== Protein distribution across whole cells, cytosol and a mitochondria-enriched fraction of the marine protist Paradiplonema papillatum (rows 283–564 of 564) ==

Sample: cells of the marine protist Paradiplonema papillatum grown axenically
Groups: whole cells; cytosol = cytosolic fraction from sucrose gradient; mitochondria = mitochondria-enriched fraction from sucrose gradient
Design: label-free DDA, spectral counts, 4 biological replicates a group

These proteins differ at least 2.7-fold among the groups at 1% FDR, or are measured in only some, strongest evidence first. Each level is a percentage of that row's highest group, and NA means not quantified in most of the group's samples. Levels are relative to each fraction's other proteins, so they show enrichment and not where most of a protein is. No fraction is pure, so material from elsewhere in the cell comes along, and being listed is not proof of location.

gene or accession,protein,whole cells,cytosol,mitochondria
DIPPA_10326.mRNA.1,,23,100,NA
DIPPA_35941.mRNA.1,Cytidylate kinase,32,100,NA
DIPPA_03248.mRNA.1,hypothetical protein,29,100,NA
DIPPA_28163.mRNA.1,Probable valine--tRNA ligase cytoplasmic,25,100,NA
DIPPA_33940.mRNA.1,,23,100,NA
DIPPA_19139.mRNA.1,Twinfilin,24,100,NA
DIPPA_18431.mRNA.1,,77,100,24
DIPPA_10404.mRNA.1,Uridine 5'-monophosphate synthase,24,100,NA
DIPPA_21434.mRNA.1,Ubiquitin-like modifier-activating enzyme 1,29,100,NA
DIPPA_14401.mRNA.1,hypothetical protein,29,100,NA
DIPPA_21828.mRNA.1,Glutamine--tRNA ligase,29,100,NA
DIPPA_14072.mRNA.1,,29,100,NA
DIPPA_31499.mRNA.1,Calcineurin subunit A,24,100,NA
DIPPA_06996.mRNA.1,hypothetical protein,29,100,NA
DIPPA_31927.mRNA.1,hypothetical protein,73,100,25
DIPPA_05588.mRNA.1,Eukaryotic translation initiation factor 2 subunit beta,20,100,NA
DIPPA_32965.mRNA.1,Polyadenylate-binding protein 2,24,100,40
DIPPA_31065.mRNA.1,Aldose reductase A,22,100,NA
DIPPA_28285.mRNA.1,Proteasome subunit alpha type-5,28,100,NA
DIPPA_51020.mRNA.1,,32,100,NA
DIPPA_18299.mRNA.1,hypothetical protein,24,100,NA
DIPPA_27574.mRNA.1,,19,NA,100
DIPPA_11802.mRNA.1,,28,NA,100
DIPPA_15073.mRNA.1,,24,100,NA
DIPPA_23738.mRNA.1,,33,100,NA
DIPPA_12822.mRNA.1,Histidine ammonia-lyase,53,29,100
DIPPA_12645.mRNA.1,flagellar protein essential for flagellar pocket biogenesis,16,NA,100
DIPPA_00681.mRNA.1,hypothetical protein,66,100,37
DIPPA_04229.mRNA.1,2-oxoglutarate dehydrogenase mitochondrial,38,26,100
DIPPA_26908.mRNA.1,hypothetical protein,61,100,29
DIPPA_08627.mRNA.1,ATP synthase subunit delta mitochondrial,60,28,100
DIPPA_21666.mRNA.1,,35,100,NA
DIPPA_24788.mRNA.1,Myosin heavy chain kinase B,29,NA,100
DIPPA_03786.mRNA.1,Serine hydroxymethyltransferase 2,55,30,100
DIPPA_09249.mRNA.1,,60,34,100
DIPPA_07302.mRNA.1,Bifunctional protein FolD 2,28,100,NA
DIPPA_20017.mRNA.1,Polypyrimidine tract-binding protein homolog 3,65,100,36
DIPPA_11695.mRNA.1,,84,34,100
DIPPA_07350.mRNA.1,,33,100,NA
DIPPA_11655.mRNA.1,Ubiquitin-activating enzyme E1 2,32,100,NA
DIPPA_17707.mRNA.1,ABC transporter E family member 2,34,100,NA
DIPPA_01286.mRNA.1,,27,100,NA
DIPPA_01497.mRNA.1,hypothetical protein,51,100,31
DIPPA_31883.mRNA.1,Ubiquitin-conjugating enzyme E2-16 kDa,32,100,NA
DIPPA_24421.mRNA.1,Eukaryotic translation initiation factor 3 subunit E,29,100,NA
DIPPA_15213.mRNA.1,T-complex protein 1 subunit delta,37,100,NA
DIPPA_16419.mRNA.1,Major vault protein,28,100,NA
DIPPA_31118.mRNA.1,Thermospermine synthase ACAULIS5,31,100,NA
DIPPA_23053.mRNA.1,Putative serine/threonine-protein kinase A,25,100,NA
DIPPA_30398.mRNA.1,hypothetical protein,28,100,NA
DIPPA_09508.mRNA.1,Polyadenylate-binding protein cytoplasmic and nuclear,35,100,NA
DIPPA_07327.mRNA.1,T-complex protein 1 subunit beta,42,100,NA
DIPPA_17086.mRNA.1,Probable medium-chain specific acyl-CoA dehydrogenase mitochondrial,50,31,100
DIPPA_21916.mRNA.1,Obg-like ATPase 1,36,100,NA
DIPPA_25791.mRNA.1,Putative dTDP-D-glucose 4 6-dehydratase,36,100,NA
DIPPA_18813.mRNA.1,Eukaryotic translation initiation factor 2 subunit alpha,39,100,NA
DIPPA_29368.mRNA.1,Cysteine synthase chloroplastic/chromoplastic,29,100,NA
DIPPA_08524.mRNA.1,,32,100,NA
DIPPA_08083.mRNA.1,,40,100,NA
DIPPA_20613.mRNA.1,hypothetical protein,30,100,NA
DIPPA_07348.mRNA.1,60S ribosomal protein L16-A,36,100,NA
DIPPA_01521.mRNA.1,25 kDa elongation factor 1-beta,32,100,NA
DIPPA_18917.mRNA.1,Clathrin heavy chain,40,100,NA
DIPPA_17675.mRNA.1,hypothetical protein TM35_000312300,20,NA,100
DIPPA_29025.mRNA.1,Probable nucleoredoxin 1,37,100,NA
DIPPA_09334.mRNA.1,60S ribosomal protein L14-A,67,100,35
DIPPA_34975.mRNA.1,Disulfide-bond oxidoreductase YghU,30,100,NA
DIPPA_04440.mRNA.1,Protein sum2,38,100,NA
DIPPA_14231.mRNA.1,Proteasome subunit alpha type-2,37,100,NA
DIPPA_24638.mRNA.1,Electron transfer flavoprotein-ubiquinone oxidoreductase mitochondrial,27,NA,100
DIPPA_16334.mRNA.1,Aldose reductase B,42,100,NA
DIPPA_04470.mRNA.1,,37,100,NA
DIPPA_21447.mRNA.1,Protein couch potato,39,100,NA
DIPPA_12372.mRNA.1,,43,100,NA
DIPPA_05869.mRNA.1,60S ribosomal protein L22,27,100,NA
DIPPA_24866.mRNA.1,Myosin-11,22,NA,100
DIPPA_04467.mRNA.1,Serine--tRNA ligase,37,100,NA
DIPPA_26237.mRNA.1,Nuclear transport factor 2,42,100,NA
DIPPA_01494.mRNA.1,hypothetical protein,39,100,NA
DIPPA_31861.mRNA.1,T-complex protein 1 subunit gamma,44,100,NA
DIPPA_09227.mRNA.1,hypothetical protein,62,100,35
DIPPA_16372.mRNA.1,Glutathione S-transferase 4,31,100,NA
DIPPA_31376.mRNA.1,hypothetical protein,37,100,NA
DIPPA_03297.mRNA.1,Transketolase,45,100,NA
DIPPA_00104.mRNA.1,Adenylyl cyclase-associated protein,38,100,NA
DIPPA_22287.mRNA.1,,42,100,NA
DIPPA_09710.mRNA.1,Probable E3 ubiquitin-protein ligase HERC2,25,NA,100
DIPPA_28917.mRNA.1,Argininosuccinate synthase,43,100,NA
DIPPA_08085.mRNA.1,hypothetical protein,59,100,36
DIPPA_28314.mRNA.1,"Tyrosine--tRNA ligase 2, cytoplasmic",37,100,NA
DIPPA_11432.mRNA.1,kinesin,35,100,NA
DIPPA_04618.mRNA.1,Diaminopimelate decarboxylase,43,100,NA
DIPPA_06816.mRNA.1,TPR repeat-containing thioredoxin TDX,43,100,NA
DIPPA_09112.mRNA.1,26S proteasome non-ATPase regulatory subunit 13 homolog A,38,100,NA
DIPPA_30300.mRNA.1,40S ribosomal protein S6,43,100,NA
TR116518__c3_g1_i1__m.27004,#MITO 0 #PFAM PF01053.15 Cys_Met_Meta_PP Cys/Met metabolism PLP-dependent enzyme,41,100,NA
DIPPA_18234.mRNA.1,,43,100,NA
DIPPA_13634.mRNA.1,60S ribosomal protein L30,30,100,NA
DIPPA_26600.mRNA.1,T-complex protein 1 subunit zeta 1,43,100,NA
DIPPA_10854.mRNA.1,,37,100,NA
DIPPA_18644.mRNA.1,Probable 3-hydroxybutyryl-CoA dehydrogenase,53,35,100
DIPPA_24847.mRNA.1,Triosephosphate isomerase,42,100,NA
DIPPA_08914.mRNA.1,ATP-dependent RNA helicase DDX60,41,100,NA
DIPPA_22280.mRNA.1,Luminal-binding protein 4,83,36,100
DIPPA_14349.mRNA.1,3-hydroxyanthranilate 3 4-dioxygenase,36,100,NA
DIPPA_26607.mRNA.1,Malate dehydrogenase glyoxysomal,37,100,NA
DIPPA_05398.mRNA.1,,33,100,NA
DIPPA_10743.mRNA.1,hypothetical protein,47,100,NA
DIPPA_11830.mRNA.1,Putative NADP-dependent oxidoreductase YfmJ,37,100,NA
DIPPA_12898.mRNA.1,Probable proteasome subunit beta type-1,41,100,NA
DIPPA_06693.mRNA.1,26S protease regulatory subunit 10B homolog A,40,100,NA
DIPPA_00466.mRNA.1,Asparagine--tRNA ligase cytoplasmic,39,100,NA
DIPPA_11895.mRNA.1,Glycine--tRNA ligase,41,100,NA
DIPPA_34621.mRNA.1,60S ribosomal protein L22,38,100,NA
DIPPA_14424.mRNA.1,Serine-threonine kinase receptor-associated protein,35,100,NA
DIPPA_11052.mRNA.1,,47,100,NA
DIPPA_06212.mRNA.1,Protein elav,42,100,NA
DIPPA_30670.mRNA.1,,45,100,NA
DIPPA_03494.mRNA.1,hypothetical protein,34,100,NA
DIPPA_12133.mRNA.1,Probable nucleoredoxin 3,44,100,NA
DIPPA_02040.mRNA.1,hypothetical protein TraAM80_06864,46,100,NA
DIPPA_06897.mRNA.1,Aminopeptidase M1,46,100,NA
DIPPA_30173.mRNA.1,Adenosine kinase,48,100,NA
DIPPA_07332.mRNA.1,Tryptophan 2 3-dioxygenase 2,45,100,NA
DIPPA_06331.mRNA.1,,44,100,NA
DIPPA_01787.mRNA.1,Importin subunit alpha-4,42,100,NA
DIPPA_30675.mRNA.1,,42,100,NA
DIPPA_04233.mRNA.1,FK506-binding protein 5,33,100,NA
DIPPA_27283.mRNA.1,D-3-phosphoglycerate dehydrogenase,40,100,NA
DIPPA_02870.mRNA.1,2-iminobutanoate/2-iminopropanoate deaminase,44,100,NA
DIPPA_17669.mRNA.1,,32,NA,100
DIPPA_34501.mRNA.1,Proteasome subunit beta type-5,44,100,NA
DIPPA_19911.mRNA.1,Phenylalanine--tRNA ligase beta subunit,38,100,NA
DIPPA_10360.mRNA.1,Coronin-A,40,100,NA
DIPPA_29035.mRNA.1,26S protease regulatory subunit 7,44,100,NA
DIPPA_04483.mRNA.1,Aspartate--tRNA ligase cytoplasmic,43,100,NA
DIPPA_06616.mRNA.1,,44,100,NA
DIPPA_14229.mRNA.1,26S proteasome non-ATPase regulatory subunit 2 homolog A,47,100,NA
DIPPA_07010.mRNA.1,conserved hypothetical protein,49,100,NA
DIPPA_01692.mRNA.1,Histidinol dehydrogenase,32,100,NA
DIPPA_11149.mRNA.1,Eukaryotic translation initiation factor 3 subunit K,46,100,NA
DIPPA_11231.mRNA.1,Splicing factor U2af small subunit B,40,100,NA
TR63214__c2_g1_i1__m.10097,"#MITO 1 HMMTOP #PFAM 6 x PF00400.27 WD40 WD domain, G-beta repeat",42,NA,100
DIPPA_17497.mRNA.1,60S ribosomal protein L17,47,100,NA
DIPPA_04884.mRNA.1,,40,100,NA
DIPPA_19400.mRNA.1,hypothetical protein,47,100,NA
DIPPA_04328.mRNA.1,,42,100,NA
DIPPA_22516.mRNA.1,Phosphoribosylaminoimidazole-succinocarboxamide synthase,45,100,NA
TR37554__c2_g1_i1__m.4638,#MITO 0 #PFAM PF04417.7 DUF501 Protein of unknown function (DUF501) #BLASTP_UNIREF90 -,38,100,NA
DIPPA_26814.mRNA.1,2 3-bisphosphoglycerate-independent phosphoglycerate mutase,50,100,NA
DIPPA_13474.mRNA.1,ERBB-3 BINDING PROTEIN 1,53,100,NA
DIPPA_11681.mRNA.1,Glutathione-independent glyoxalase HSP31,41,100,NA
DIPPA_28098.mRNA.1,dUTP diphosphatase,46,100,NA
DIPPA_32106.mRNA.1,,44,100,NA
DIPPA_21793.mRNA.1,Probable ATP-citrate synthase,55,100,NA
DIPPA_16423.mRNA.1,Thioredoxin reductase SEP1,45,100,NA
DIPPA_06821.mRNA.1,Heat shock 70 kDa protein 14,58,100,NA
DIPPA_25824.mRNA.1,Eukaryotic translation initiation factor 3 subunit C,41,100,NA
DIPPA_30731.mRNA.1,hypothetical protein,22,NA,100
DIPPA_19890.mRNA.1,hypothetical protein,47,100,NA
DIPPA_58675.mRNA.1,Cystathionine beta-synthase,45,100,NA
DIPPA_18714.mRNA.1,,48,100,NA
DIPPA_24329.mRNA.1,Tyrosine aminotransferase,50,100,NA
DIPPA_02950.mRNA.1,,48,100,NA
DIPPA_17801.mRNA.1,hypothetical protein,44,100,NA
DIPPA_03893.mRNA.1,Cell division cycle protein 48 homolog,53,100,NA
DIPPA_28502.mRNA.1,Methionyl-tRNA formyltransferase,43,100,NA
DIPPA_24826.mRNA.1,40S ribosomal protein S28-B,35,100,NA
DIPPA_31791.mRNA.1,ADP-ribosylation factor-like protein 3,50,100,NA
TR64130__c0_g1_i1__m.10554,"#MITO 2 Cello,HMMTOP #PFAM 3 x PF00153.22 Mito_carr Mitochondrial carrier protein #BLASTP_UNIREF90 2e-158 Uncharacterized protein",46,NA,100
DIPPA_31049.mRNA.1,,48,100,NA
DIPPA_24767.mRNA.1,Kinesin-like protein KIP2,41,NA,100
DIPPA_32536.mRNA.1,,54,100,NA
DIPPA_30013.mRNA.1,40S ribosomal protein S23,52,100,NA
DIPPA_04565.mRNA.1,Cys-Gly metallodipeptidase DUG1,42,100,NA
DIPPA_08118.mRNA.1,Eukaryotic translation initiation factor 5,47,100,NA
DIPPA_19335.mRNA.1,hypothetical protein,26,NA,100
DIPPA_04530.mRNA.1,Versicolorin reductase,53,100,NA
DIPPA_05004.mRNA.1,Acetyl-CoA carboxylase,47,100,NA
DIPPA_02852.mRNA.1,T-complex protein 1 subunit eta,51,100,NA
DIPPA_01198.mRNA.1,,54,100,NA
DIPPA_02089.mRNA.1,,51,100,NA
DIPPA_31383.mRNA.1,,54,100,NA
DIPPA_21414.mRNA.1,Major vault protein,48,100,NA
DIPPA_08450.mRNA.1,hypothetical protein TM35_000312300,38,NA,100
DIPPA_33802.mRNA.1,Proteasome subunit alpha type-3,40,100,NA
DIPPA_20604.mRNA.1,Polypyrimidine tract-binding protein homolog 3,52,100,NA
DIPPA_28257.mRNA.1,,53,100,NA
DIPPA_10363.mRNA.1,Hsp70-Hsp90 organizing protein 3,53,100,NA
DIPPA_15780.mRNA.1,Proteasome subunit alpha type-6,54,100,NA
DIPPA_00062.mRNA.1,Citrate/oxoglutarate carrier protein,43,NA,100
DIPPA_06896.mRNA.1,Protein decapping 5,56,100,NA
DIPPA_13285.mRNA.1,hypothetical protein,46,100,NA
DIPPA_06388.mRNA.1,Eukaryotic translation initiation factor 5A-3,49,100,NA
DIPPA_16879.mRNA.1,Proteasome subunit beta type-1,52,100,NA
DIPPA_35107.mRNA.1,Fatty acid oxidation complex subunit alpha,44,NA,100
DIPPA_09505.mRNA.1,,45,NA,100
DIPPA_26007.mRNA.1,Proteasome subunit alpha type-7,50,100,NA
DIPPA_06919.mRNA.1,hypothetical protein,54,100,NA
DIPPA_70019.mRNA.1,hypothetical conserved protein,52,100,NA
DIPPA_03368.mRNA.1,,53,100,NA
DIPPA_06235.mRNA.1,Protein elav,52,100,NA
DIPPA_04140.mRNA.1,Polypyrimidine tract-binding protein homolog 3,55,100,NA
DIPPA_11797.mRNA.1,Glutathione S-transferase 4,53,100,NA
DIPPA_19654.mRNA.1,40S ribosomal protein S4,56,100,NA
DIPPA_07820.mRNA.1,Aconitate hydratase 3 mitochondrial,61,100,NA
DIPPA_31884.mRNA.1,Probable eukaryotic initiation factor 4A,57,100,NA
DIPPA_01137.mRNA.1,Protein elav,53,100,NA
DIPPA_03831.mRNA.1,,59,100,NA
DIPPA_18304.mRNA.1,Proteasome subunit alpha type-1,49,100,NA
DIPPA_31418.mRNA.1,Peptidyl-prolyl cis-trans isomerase,54,100,NA
DIPPA_12128.mRNA.1,hypothetical protein,53,100,NA
DIPPA_28018.mRNA.1,FK506-binding protein 4,36,100,NA
DIPPA_18021.mRNA.1,Mitochondrial GTP/GDP carrier protein 1,56,NA,100
DIPPA_35140.mRNA.1,Aldose 1-epimerase,54,100,NA
DIPPA_21452.mRNA.1,Acetyl-CoA carboxylase 1,61,100,NA
DIPPA_06429.mRNA.1,,53,100,NA
DIPPA_04500.mRNA.1,Putative nucleosome assembly protein C364.06,51,100,NA
DIPPA_26209.mRNA.1,Caltractin,45,NA,100
DIPPA_16542.mRNA.1,Activator of 90 kDa heat shock protein ATPase homolog,52,100,NA
DIPPA_29524.mRNA.1,Thiamine biosynthesis multifunctional protein ThiED,43,100,NA
DIPPA_20614.mRNA.1,,52,100,NA
DIPPA_02316.mRNA.1,conserved hypothetical protein,50,NA,100
DIPPA_34756.mRNA.1,Methylenetetrahydrofolate reductase 2,50,100,NA
DIPPA_20303.mRNA.1,Putative serine/threonine-protein kinase A,57,100,NA
DIPPA_24371.mRNA.1,calmodulin-like protein containing EF hand domain,46,NA,100
DIPPA_22545.mRNA.1,hypothetical protein,53,100,NA
DIPPA_07446.mRNA.1,hypothetical protein Tco025E_06130,59,100,NA
DIPPA_25074.mRNA.1,Saccharopine dehydrogenase,58,100,NA
DIPPA_35326.mRNA.1,,60,100,NA
DIPPA_03634.mRNA.1,cytochrome C oxidase subunit VI,59,NA,100
DIPPA_32821.mRNA.1,Myosin-I heavy chain,61,100,NA
DIPPA_14778.mRNA.1,Catalase-peroxidase 1,45,100,NA
DIPPA_35546.mRNA.1,Probable glutathione S-transferase 6,57,100,NA
DIPPA_16694.mRNA.1,Probable UDP-galactopyranose mutase,63,100,NA
DIPPA_00207.mRNA.1,,50,100,NA
DIPPA_19068.mRNA.1,Proteasome subunit alpha type-4,61,100,NA
DIPPA_32492.mRNA.1,E3 ubiquitin ligase complex SCF subunit scon-3,50,100,NA
DIPPA_01639.mRNA.1,Protein wos2,47,100,NA
DIPPA_26141.mRNA.1,,62,100,NA
DIPPA_26661.mRNA.1,,52,100,NA
DIPPA_34053.mRNA.1,Acetyl-CoA carboxylase,56,100,NA
DIPPA_35068.mRNA.1,26S proteasome non-ATPase regulatory subunit 4 homolog,62,100,NA
DIPPA_34768.mRNA.1,hypothetical protein,59,NA,100
DIPPA_20803.mRNA.1,hypothetical protein,68,100,NA
DIPPA_20584.mRNA.1,,63,100,NA
DIPPA_20507.mRNA.1,EH domain-containing protein 2,65,NA,100
DIPPA_15177.mRNA.1,,49,100,NA
DIPPA_30862.mRNA.1,40S ribosomal protein S4,66,100,NA
DIPPA_08739.mRNA.1,Eukaryotic translation initiation factor 3 subunit D,61,100,NA
DIPPA_28784.mRNA.1,hypothetical protein,59,NA,100
DIPPA_05791.mRNA.1,Coatomer subunit beta',61,100,NA
DIPPA_14118.mRNA.1,,59,100,NA
DIPPA_31379.mRNA.1,Glutathione S-transferase 1,60,100,NA
DIPPA_16986.mRNA.1,CBL-interacting protein kinase 23,65,100,NA
DIPPA_04848.mRNA.1,Dolichyl-diphosphooligosaccharide--protein glycosyltransferase subunit 1A,48,NA,100
DIPPA_31912.mRNA.1,hypothetical protein,62,100,NA
DIPPA_15475.mRNA.1,Phosphoenolpyruvate carboxykinase,68,100,NA
DIPPA_18549.mRNA.1,SCF ubiquitin ligase complex protein SKP1a,68,100,NA
DIPPA_09286.mRNA.1,Alternative oxidase mitochondrial,59,NA,100
TR35232__c0_g1_i1__m.4307,,54,NA,100
DIPPA_31120.mRNA.1,Casein kinase II subunit alpha,64,100,NA
DIPPA_21285.mRNA.1,Prohibitin-4 mitochondrial,70,NA,100
DIPPA_34873.mRNA.1,14-3-3 protein 2,71,100,NA
DIPPA_24809.mRNA.1,Very-long-chain (3R)-3-hydroxyacyl-CoA dehydratase hpo-8,64,NA,100
DIPPA_10947.mRNA.1,Phosphoenolpyruvate carboxykinase,74,100,NA
DIPPA_09482.mRNA.1,60S ribosomal protein L35a,74,100,NA
DIPPA_12990.mRNA.1,Chaperone protein dnaJ 2,72,100,NA
DIPPA_01855.mRNA.1,Phosphoenolpyruvate carboxykinase,67,100,NA
DIPPA_08536.mRNA.1,,78,100,NA
DIPPA_01482.mRNA.1,Lactoylglutathione lyase,71,100,NA
DIPPA_24265.mRNA.1,,73,100,NA
DIPPA_31694.mRNA.1,BTB/POZ domain-containing protein At2g30600,77,100,NA
DIPPA_07979.mRNA.1,,79,100,NA
DIPPA_19245.mRNA.1,ADP-ribosylation factor,100,78,NA
DIPPA_25346.mRNA.1,Acyl-CoA-binding protein,83,100,NA
DIPPA_30776.mRNA.1,Calcium-binding protein NCSA,79,100,NA
DIPPA_04064.mRNA.1,UDP-glucose 6-dehydrogenase 5,80,100,NA
DIPPA_03615.mRNA.1,Nitrile-specifier protein 5,87,100,NA
DIPPA_18478.mRNA.1,,87,100,NA
DIPPA_31986.mRNA.1,NAD(P) transhydrogenase subunit alpha,91,NA,100
DIPPA_29640.mRNA.1,,NA,NA,100